Soluble and insoluble protein fractions of lung from chow-fed and high-fat-diet obese mice (1 to 140 of 560)

Lungs were taken from mice fed either normal chow or a high-fat diet that makes them obese. The tissue was homogenized in a detergent buffer and centrifuged to split it into a soluble and an insoluble fraction. The insoluble fraction keeps material that resists extraction, such as cross-linked extracellular matrix, chromatin and membranes, so a shift between fractions can reveal changes in matrix structure. Obesity is a known risk factor for lung disease, and this solubility comparison was designed to probe how it remodels the lung's extracellular matrix.

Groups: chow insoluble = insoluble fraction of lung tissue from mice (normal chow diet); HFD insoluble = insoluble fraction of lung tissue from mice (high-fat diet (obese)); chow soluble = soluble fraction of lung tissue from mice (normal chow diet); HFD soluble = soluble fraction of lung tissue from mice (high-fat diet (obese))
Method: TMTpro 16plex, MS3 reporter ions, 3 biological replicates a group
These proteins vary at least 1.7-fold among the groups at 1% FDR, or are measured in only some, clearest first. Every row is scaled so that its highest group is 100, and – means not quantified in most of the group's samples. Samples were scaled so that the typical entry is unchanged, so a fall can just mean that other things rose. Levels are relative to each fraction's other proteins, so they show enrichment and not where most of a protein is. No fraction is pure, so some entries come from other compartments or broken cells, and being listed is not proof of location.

Sftpa1 (Pulmonary surfactant-associated protein A) [P35242]: chow insoluble = 61, HFD insoluble = 100, chow soluble = 2, HFD soluble = 1; Col1a1 (Collagen alpha-1(I) chain) [P11087]: chow insoluble = 76, HFD insoluble = 100, chow soluble = 2, HFD soluble = 2; Col5a2 (Collagen alpha-2(V) chain) [Q3U962]: chow insoluble = 81, HFD insoluble = 100, chow soluble = 2, HFD soluble = 2; Mfap4 (Microfibril-associated glycoprotein 4) [Q9D1H9]: chow insoluble = 80, HFD insoluble = 100, chow soluble = 6, HFD soluble = 9; Rbp4 (Retinol-binding protein 4) [Q00724]: chow insoluble = 5, HFD insoluble = 11, chow soluble = 43, HFD soluble = 100; Strn4 (Striatin-4) [P58404]: chow insoluble = 7, HFD insoluble = 12, chow soluble = 66, HFD soluble = 100; Gas6 (Growth arrest-specific protein 6) [Q61592]: chow insoluble = 7, HFD insoluble = 8, chow soluble = 80, HFD soluble = 100; Dctn4 (Dynactin subunit 4) [Q8CBY8]: chow insoluble = 8, HFD insoluble = 7, chow soluble = 68, HFD soluble = 100; Serpina1e (Alpha-1-antitrypsin 1-5) [Q00898]: chow insoluble = 100, HFD insoluble = 10, chow soluble = 80, HFD soluble = 9; Syne1 (Nesprin-1) [Q6ZWR6]: chow insoluble = 7, HFD insoluble = 7, chow soluble = 81, HFD soluble = 100; Arhgap31 (Rho GTPase-activating protein 31) [A6X8Z5]: chow insoluble = 16, HFD insoluble = 100, chow soluble = 9, HFD soluble = 10; Col4a2 (Collagen alpha-2(IV) chain) [P08122]: chow insoluble = 81, HFD insoluble = 100, chow soluble = 11, HFD soluble = 9; H4c1 (Histone H4) [P62806]: chow insoluble = 94, HFD insoluble = 100, chow soluble = 17, HFD soluble = 12; Lamc2 (Laminin subunit gamma-2) [Q61092]: chow insoluble = 89, HFD insoluble = 100, chow soluble = 13, HFD soluble = 12; Myh10 (Myosin-10) [Q61879]: chow insoluble = 66, HFD insoluble = 100, chow soluble = 14, HFD soluble = 16; Lama3 (Laminin subunit alpha-3) [Q61789]: chow insoluble = 88, HFD insoluble = 100, chow soluble = 12, HFD soluble = 13; H3c2/H3c1 (Histone H3.2) [P84228]: chow insoluble = 91, HFD insoluble = 100, chow soluble = 16, HFD soluble = 15; Krt7 (Keratin, type II cytoskeletal 7) [Q9DCV7]: chow insoluble = 100, HFD insoluble = 84, chow soluble = 14, HFD soluble = 13; Ogn (Mimecan) [Q62000]: chow insoluble = 66, HFD insoluble = 100, chow soluble = 13, HFD soluble = 17.
Ndufv2 (NADH dehydrogenase [ubiquinone] flavoprotein 2, mitochondrial) [Q9D6J6]: chow insoluble = 63, HFD insoluble = 100, chow soluble = 14, HFD soluble = 14; Plscr1 (Phospholipid scramblase 1) [Q9JJ00]: chow insoluble = 100, HFD insoluble = 97, chow soluble = 14, HFD soluble = 13; Aqp5 (Aquaporin-5) [Q9WTY4]: chow insoluble = 70, HFD insoluble = 100, chow soluble = 15, HFD soluble = 14; Vdac1 (Non-selective voltage-gated ion channel VDAC1) [Q60932]: chow insoluble = 71, HFD insoluble = 100, chow soluble = 13, HFD soluble = 12; Itga8 (Integrin alpha-8) [A2ARA8]: chow insoluble = 83, HFD insoluble = 100, chow soluble = 13, HFD soluble = 14; Cd47 (Leukocyte surface antigen CD47) [Q61735]: chow insoluble = 91, HFD insoluble = 100, chow soluble = 18, HFD soluble = 16; Nid1 (Nidogen-1) [P10493]: chow insoluble = 83, HFD insoluble = 100, chow soluble = 15, HFD soluble = 17; Tinagl1 (Tubulointerstitial nephritis antigen-like) [Q99JR5]: chow insoluble = 100, HFD insoluble = 97, chow soluble = 12, HFD soluble = 14; Cops8 (COP9 signalosome complex subunit 8) [Q8VBV7]: chow insoluble = 12, HFD insoluble = 12, chow soluble = 100, HFD soluble = 99; Vdac2 (Non-selective voltage-gated ion channel VDAC2) [Q60930]: chow insoluble = 67, HFD insoluble = 100, chow soluble = 14, HFD soluble = 14; Aqp1 (Aquaporin-1) [Q02013]: chow insoluble = 75, HFD insoluble = 100, chow soluble = 23, HFD soluble = 17; Rbm3 (RNA-binding protein 3) [O89086]: chow insoluble = 21, HFD insoluble = 27, chow soluble = 91, HFD soluble = 100; Cav1 (Caveolin-1) [P49817]: chow insoluble = 100, HFD insoluble = 84, chow soluble = 16, HFD soluble = 17; Nid2 (Nidogen-2) [O88322]: chow insoluble = 75, HFD insoluble = 100, chow soluble = 16, HFD soluble = 17; Anxa6 (Annexin A6) [P14824]: chow insoluble = 93, HFD insoluble = 100, chow soluble = 17, HFD soluble = 21; Bgn (Biglycan) [P28653]: chow insoluble = 82, HFD insoluble = 100, chow soluble = 17, HFD soluble = 20; Apaf1 (Apoptotic protease-activating factor 1) [O88879]: chow insoluble = 65, HFD insoluble = 100, chow soluble = 11, HFD soluble = 15; Tgm2 (Protein-glutamine gamma-glutamyltransferase 2) [P21981]: chow insoluble = 90, HFD insoluble = 100, chow soluble = 20, HFD soluble = 23; Smc2 (Structural maintenance of chromosomes protein 2) [Q8CG48]: chow insoluble = 12, HFD insoluble = 11, chow soluble = 69, HFD soluble = 100.
Postn (Periostin) [Q62009]: chow insoluble = 74, HFD insoluble = 100, chow soluble = 20, HFD soluble = 22; Dpt (Dermatopontin) [Q9QZZ6]: chow insoluble = 94, HFD insoluble = 100, chow soluble = 20, HFD soluble = 16; Scgb1a1 (Uteroglobin) [Q06318]: chow insoluble = 72, HFD insoluble = 100, chow soluble = 19, HFD soluble = 24; Mme (Neprilysin) [Q61391]: chow insoluble = 80, HFD insoluble = 100, chow soluble = 20, HFD soluble = 22; Krt18 (Keratin, type I cytoskeletal 18) [P05784]: chow insoluble = 88, HFD insoluble = 100, chow soluble = 20, HFD soluble = 21; Vdac3 (Non-selective voltage-gated ion channel VDAC3) [Q60931]: chow insoluble = 67, HFD insoluble = 100, chow soluble = 16, HFD soluble = 19; Anxa2 (Annexin A2) [P07356]: chow insoluble = 100, HFD insoluble = 93, chow soluble = 21, HFD soluble = 21; Agrn (Agrin) [A2ASQ1]: chow insoluble = 87, HFD insoluble = 100, chow soluble = 20, HFD soluble = 22; Abi3bp (ABI family member 3 binding protein) [A0A338P6S8]: chow insoluble = 85, HFD insoluble = 100, chow soluble = 26, HFD soluble = 25; Cox5a (Cytochrome c oxidase subunit 5A, mitochondrial) [P12787]: chow insoluble = 62, HFD insoluble = 100, chow soluble = 18, HFD soluble = 19; Cox6b1 (Cytochrome c oxidase subunit 6B1) [P56391]: chow insoluble = 62, HFD insoluble = 100, chow soluble = 18, HFD soluble = 17; Scn7a (Sodium channel protein type 7 subunit alpha) [B1AYL1]: chow insoluble = 65, HFD insoluble = 100, chow soluble = 18, HFD soluble = 21; Lamb2 (Laminin subunit beta-2) [Q61292]: chow insoluble = 86, HFD insoluble = 100, chow soluble = 22, HFD soluble = 24; Slc6a14 (Sodium- and chloride-dependent neutral and basic amino acid transporter B(0+)) [Q9JMA9]: chow insoluble = 70, HFD insoluble = 100, chow soluble = 21, HFD soluble = 22; Lum (Lumican) [P51885]: chow insoluble = 82, HFD insoluble = 100, chow soluble = 27, HFD soluble = 24; Dbnl (Drebrin-like protein) [Q62418]: chow insoluble = 27, HFD insoluble = 35, chow soluble = 87, HFD soluble = 100; Txndc5 (Thioredoxin domain-containing protein 5) [Q91W90]: chow insoluble = 94, HFD insoluble = 100, chow soluble = 30, HFD soluble = 28; Col6a1 (Collagen alpha-1(VI) chain) [Q04857]: chow insoluble = 93, HFD insoluble = 100, chow soluble = 22, HFD soluble = 27; Atp5mj (ATP synthase F(0) complex subunit j, mitochondrial) [P56379]: chow insoluble = 28, HFD insoluble = 33, chow soluble = 80, HFD soluble = 100.
Ndufs4 (NADH dehydrogenase [ubiquinone] iron-sulfur protein 4, mitochondrial) [Q9CXZ1]: chow insoluble = 67, HFD insoluble = 100, chow soluble = 19, HFD soluble = 21; Hpgd (15-hydroxyprostaglandin dehydrogenase [NAD(+)]) [Q8VCC1]: chow insoluble = 24, HFD insoluble = 34, chow soluble = 65, HFD soluble = 100; Tubb4a (Tubulin beta-4A chain) [Q9D6F9]: chow insoluble = 21, HFD insoluble = 27, chow soluble = 73, HFD soluble = 100; Lamb1 (Laminin subunit beta-1) [P02469]: chow insoluble = 93, HFD insoluble = 100, chow soluble = 26, HFD soluble = 26; Plpp3 (Phospholipid phosphatase 3) [Q99JY8]: chow insoluble = 76, HFD insoluble = 100, chow soluble = 23, HFD soluble = 22; Hk1 (Hexokinase-1) [P17710]: chow insoluble = 74, HFD insoluble = 100, chow soluble = 21, HFD soluble = 23; Myl4 (Myosin light chain 4) [P09541]: chow insoluble = 10, HFD insoluble = 100, chow soluble = 8, HFD soluble = 20; Gaa (Lysosomal alpha-glucosidase) [P70699]: chow insoluble = 25, HFD insoluble = 28, chow soluble = 68, HFD soluble = 100; Dpep1 (Dipeptidase 1) [P31428]: chow insoluble = 100, HFD insoluble = 100, chow soluble = 29, HFD soluble = 25; Lamc1 (Laminin subunit gamma-1) [P02468]: chow insoluble = 91, HFD insoluble = 100, chow soluble = 25, HFD soluble = 28; Crat (Carnitine O-acetyltransferase) [P47934]: chow insoluble = 27, HFD insoluble = 27, chow soluble = 87, HFD soluble = 100; Gstm1 (Glutathione S-transferase Mu 1) [P10649]: chow insoluble = 33, HFD insoluble = 30, chow soluble = 100, HFD soluble = 95; Tgfbi (Transforming growth factor-beta-induced protein ig-h3) [P82198]: chow insoluble = 88, HFD insoluble = 100, chow soluble = 29, HFD soluble = 26; Rad23a (UV excision repair protein RAD23 homolog A) [P54726]: chow insoluble = 100, HFD insoluble = 85, chow soluble = 38, HFD soluble = 26; Cox7c (Cytochrome c oxidase subunit 7C, mitochondrial) [P17665]: chow insoluble = 70, HFD insoluble = 100, chow soluble = 22, HFD soluble = 25; Myl9 (Myosin regulatory light polypeptide 9) [Q9CQ19]: chow insoluble = 87, HFD insoluble = 100, chow soluble = 29, HFD soluble = 29; Cox6a1 (Cytochrome c oxidase subunit 6A1, mitochondrial) [P43024]: chow insoluble = 64, HFD insoluble = 100, chow soluble = 19, HFD soluble = 16; Immt (MICOS complex subunit Mic60) [Q8CAQ8]: chow insoluble = 69, HFD insoluble = 100, chow soluble = 26, HFD soluble = 23; Jcad (Junctional cadherin 5-associated protein) [Q5DTX6]: chow insoluble = 31, HFD insoluble = 32, chow soluble = 83, HFD soluble = 100.
Krt19 (Keratin, type I cytoskeletal 19) [P19001]: chow insoluble = 97, HFD insoluble = 100, chow soluble = 24, HFD soluble = 25; Ndufs1 (NADH-ubiquinone oxidoreductase 75 kDa subunit, mitochondrial) [Q91VD9]: chow insoluble = 63, HFD insoluble = 100, chow soluble = 21, HFD soluble = 28; Cpt2 (Carnitine O-palmitoyltransferase 2, mitochondrial) [P52825]: chow insoluble = 26, HFD insoluble = 30, chow soluble = 73, HFD soluble = 100; Krt8 (Keratin, type II cytoskeletal 8) [P11679]: chow insoluble = 86, HFD insoluble = 100, chow soluble = 22, HFD soluble = 23; Cstf3 (Cleavage stimulation factor subunit 3) [Q99LI7]: chow insoluble = 23, HFD insoluble = 22, chow soluble = 81, HFD soluble = 100; Plxdc2 (Plexin domain-containing protein 2) [Q9DC11]: chow insoluble = 82, HFD insoluble = 100, chow soluble = 29, HFD soluble = 37; Tmod3 (Tropomodulin-3) [Q9JHJ0]: chow insoluble = 100, HFD insoluble = 92, chow soluble = 32, HFD soluble = 31; Khdrbs1 (KH domain-containing, RNA-binding, signal transduction-associated protein 1) [Q60749]: chow insoluble = 32, HFD insoluble = 33, chow soluble = 82, HFD soluble = 100; Ndufa5 (NADH dehydrogenase [ubiquinone] 1 alpha subcomplex subunit 5) [Q9CPP6]: chow insoluble = 67, HFD insoluble = 100, chow soluble = 24, HFD soluble = 26; Atp6v0d1 (V-type proton ATPase subunit d 1) [P51863]: chow insoluble = 83, HFD insoluble = 100, chow soluble = 23, HFD soluble = 23; Cox5b (Cytochrome c oxidase subunit 5B, mitochondrial) [P19536]: chow insoluble = 67, HFD insoluble = 100, chow soluble = 22, HFD soluble = 24; Gpx3 (Glutathione peroxidase 3) [P46412]: chow insoluble = 97, HFD insoluble = 100, chow soluble = 37, HFD soluble = 34; Ndufs6 (NADH dehydrogenase [ubiquinone] iron-sulfur protein 6, mitochondrial) [P52503]: chow insoluble = 59, HFD insoluble = 100, chow soluble = 23, HFD soluble = 26; Anxa4 (Annexin A4) [P97429]: chow insoluble = 83, HFD insoluble = 100, chow soluble = 24, HFD soluble = 26; Emilin1 (EMILIN-1) [Q99K41]: chow insoluble = 86, HFD insoluble = 100, chow soluble = 35, HFD soluble = 30; Lama4 (Laminin subunit alpha-4) [P97927]: chow insoluble = 87, HFD insoluble = 100, chow soluble = 28, HFD soluble = 31; Cbr2 (Carbonyl reductase [NADPH] 2) [P08074]: chow insoluble = 37, HFD insoluble = 33, chow soluble = 90, HFD soluble = 100; Flot2 (Flotillin-2) [Q60634]: chow insoluble = 85, HFD insoluble = 100, chow soluble = 27, HFD soluble = 28; Itgb1 (Integrin beta-1) [P09055]: chow insoluble = 87, HFD insoluble = 100, chow soluble = 31, HFD soluble = 33.
Myl6 (Myosin light polypeptide 6) [Q60605]: chow insoluble = 100, HFD insoluble = 96, chow soluble = 30, HFD soluble = 33; Actc1/Acta1 (Actin, alpha cardiac muscle 1) [P68033]: chow insoluble = 88, HFD insoluble = 100, chow soluble = 32, HFD soluble = 31; H2ax (Histone H2AX) [P27661]: chow insoluble = 89, HFD insoluble = 100, chow soluble = 27, HFD soluble = 22; Bcam (Basal cell adhesion molecule) [Q9R069]: chow insoluble = 100, HFD insoluble = 95, chow soluble = 42, HFD soluble = 32; Hspg2 (Basement membrane-specific heparan sulfate proteoglycan core protein) [Q05793]: chow insoluble = 91, HFD insoluble = 100, chow soluble = 31, HFD soluble = 31; Hmgn2 (Non-histone chromosomal protein HMG-17) [P09602]: chow insoluble = 100, HFD insoluble = 84, chow soluble = 39, HFD soluble = 33; Myl7 (Myosin regulatory light chain 2, atrial isoform) [Q9QVP4]: chow insoluble = 18, HFD insoluble = 100, chow soluble = 13, HFD soluble = 31; Chchd3 (MICOS complex subunit Mic19) [Q9CRB9]: chow insoluble = 71, HFD insoluble = 100, chow soluble = 25, HFD soluble = 32; Mbl2 (Mannose-binding protein C) [P41317]: chow insoluble = 56, HFD insoluble = 100, chow soluble = 27, HFD soluble = 21; Gpx4 (Phospholipid hydroperoxide glutathione peroxidase GPX4) [O70325]: chow insoluble = 32, HFD insoluble = 33, chow soluble = 80, HFD soluble = 100; Ctsb (Cathepsin B) [P10605]: chow insoluble = 36, HFD insoluble = 40, chow soluble = 100, HFD soluble = 94; Ndufa7 (NADH dehydrogenase [ubiquinone] 1 alpha subcomplex subunit 7) [Q9Z1P6]: chow insoluble = 66, HFD insoluble = 100, chow soluble = 25, HFD soluble = 27; Gsta4 (Glutathione S-transferase A4) [P24472]: chow insoluble = 38, HFD insoluble = 33, chow soluble = 87, HFD soluble = 100; Thbs1 (Thrombospondin-1) [P35441]: chow insoluble = 52, HFD insoluble = 35, chow soluble = 100, HFD soluble = 93; Erlin2 (Erlin-2) [Q8BFZ9]: chow insoluble = 72, HFD insoluble = 100, chow soluble = 23, HFD soluble = 24; Glul (Glutamine synthetase) [P15105]: chow insoluble = 37, HFD insoluble = 36, chow soluble = 100, HFD soluble = 94; Myh11 (Myosin-11) [O08638]: chow insoluble = 82, HFD insoluble = 100, chow soluble = 37, HFD soluble = 35; Clu (Clusterin) [Q06890]: chow insoluble = 91, HFD insoluble = 100, chow soluble = 31, HFD soluble = 32; Cox7a2 (Cytochrome c oxidase subunit 7A2, mitochondrial) [P48771]: chow insoluble = 81, HFD insoluble = 100, chow soluble = 31, HFD soluble = 28.
Dpp4 (Dipeptidyl peptidase 4) [P28843]: chow insoluble = 85, HFD insoluble = 100, chow soluble = 33, HFD soluble = 37; Cetn3 (Centrin-3) [O35648]: chow insoluble = 81, HFD insoluble = 100, chow soluble = 31, HFD soluble = 34; Itgb2 (Integrin beta-2) [P11835]: chow insoluble = 34, HFD insoluble = 26, chow soluble = 85, HFD soluble = 100; Ano10 (Anoctamin-10) [Q8BH79]: chow insoluble = 72, HFD insoluble = 100, chow soluble = 24, HFD soluble = 26; Banf1 (Barrier-to-autointegration factor) [O54962]: chow insoluble = 100, HFD insoluble = 90, chow soluble = 27, HFD soluble = 33; Itch (E3 ubiquitin-protein ligase Itchy) [Q8C863]: chow insoluble = 88, HFD insoluble = 100, chow soluble = 35, HFD soluble = 30; Col3a1 (Collagen alpha-1(III) chain) [P08121]: chow insoluble = 78, HFD insoluble = 100, chow soluble = 19, HFD soluble = 23; Hmgn5 (High mobility group nucleosome-binding domain-containing protein 5) [Q9JL35]: chow insoluble = 100, HFD insoluble = 94, chow soluble = 39, HFD soluble = 36; Ndufs8 (NADH dehydrogenase [ubiquinone] iron-sulfur protein 8, mitochondrial) [Q8K3J1]: chow insoluble = 66, HFD insoluble = 100, chow soluble = 34, HFD soluble = 27; Cav2 (Caveolin-2) [Q9WVC3]: chow insoluble = 100, HFD insoluble = 89, chow soluble = 28, HFD soluble = 26; Tollip (Toll-interacting protein) [Q9QZ06]: chow insoluble = 36, HFD insoluble = 34, chow soluble = 89, HFD soluble = 100; Vim (Vimentin) [P20152]: chow insoluble = 100, HFD insoluble = 87, chow soluble = 39, HFD soluble = 34; Hdlbp (Vigilin) [Q8VDJ3]: chow insoluble = 35, HFD insoluble = 32, chow soluble = 71, HFD soluble = 100; Bcap31 (B-cell receptor-associated protein 31) [Q61335]: chow insoluble = 100, HFD insoluble = 95, chow soluble = 45, HFD soluble = 36; Phb1 (Prohibitin 1) [P67778]: chow insoluble = 67, HFD insoluble = 100, chow soluble = 27, HFD soluble = 28; Cops6 (COP9 signalosome complex subunit 6) [O88545]: chow insoluble = 30, HFD insoluble = 30, chow soluble = 88, HFD soluble = 100; Tmod1 (Tropomodulin-1) [P49813]: chow insoluble = 100, HFD insoluble = 95, chow soluble = 38, HFD soluble = 39; Gpx1 (Glutathione peroxidase 1) [P11352]: chow insoluble = 96, HFD insoluble = 100, chow soluble = 42, HFD soluble = 35; Hcls1 (Hematopoietic lineage cell-specific protein) [P49710]: chow insoluble = 42, HFD insoluble = 38, chow soluble = 87, HFD soluble = 100.
Mpp2 (MAGUK p55 subfamily member 2) [Q9WV34]: chow insoluble = 27, HFD insoluble = 32, chow soluble = 97, HFD soluble = 100; Phb2 (Prohibitin-2) [O35129]: chow insoluble = 73, HFD insoluble = 100, chow soluble = 32, HFD soluble = 28; Hnrnph3 (Heterogeneous nuclear ribonucleoprotein H3) [D3Z3N4]: chow insoluble = 38, HFD insoluble = 34, chow soluble = 74, HFD soluble = 100; Myh9 (Myosin-9) [Q8VDD5]: chow insoluble = 94, HFD insoluble = 100, chow soluble = 39, HFD soluble = 35; Ufl1 (E3 UFM1-protein ligase 1) [Q8CCJ3]: chow insoluble = 38, HFD insoluble = 36, chow soluble = 77, HFD soluble = 100; Dcn (Decorin) [P28654]: chow insoluble = 75, HFD insoluble = 100, chow soluble = 23, HFD soluble = 27; Ndufb7 (NADH dehydrogenase [ubiquinone] 1 beta subcomplex subunit 7) [Q9CR61]: chow insoluble = 72, HFD insoluble = 100, chow soluble = 30, HFD soluble = 27.

The insoluble fractions are dominated by structural material: fibrillar collagens (Col1a1, Col5a2), basement-membrane components (Col4a2, laminins, nidogen-1), histones and membrane proteins such as aquaporin-5 and VDAC channels. Alpha-1-antitrypsin (Serpina1e) stands out for its lower level in obese lung in both fractions, in line with the reduced protease inhibitors reported for obese lungs. Lung tissue contains plasma, so circulating proteins such as alpha-1-antitrypsin and retinol-binding protein partly reflect blood content.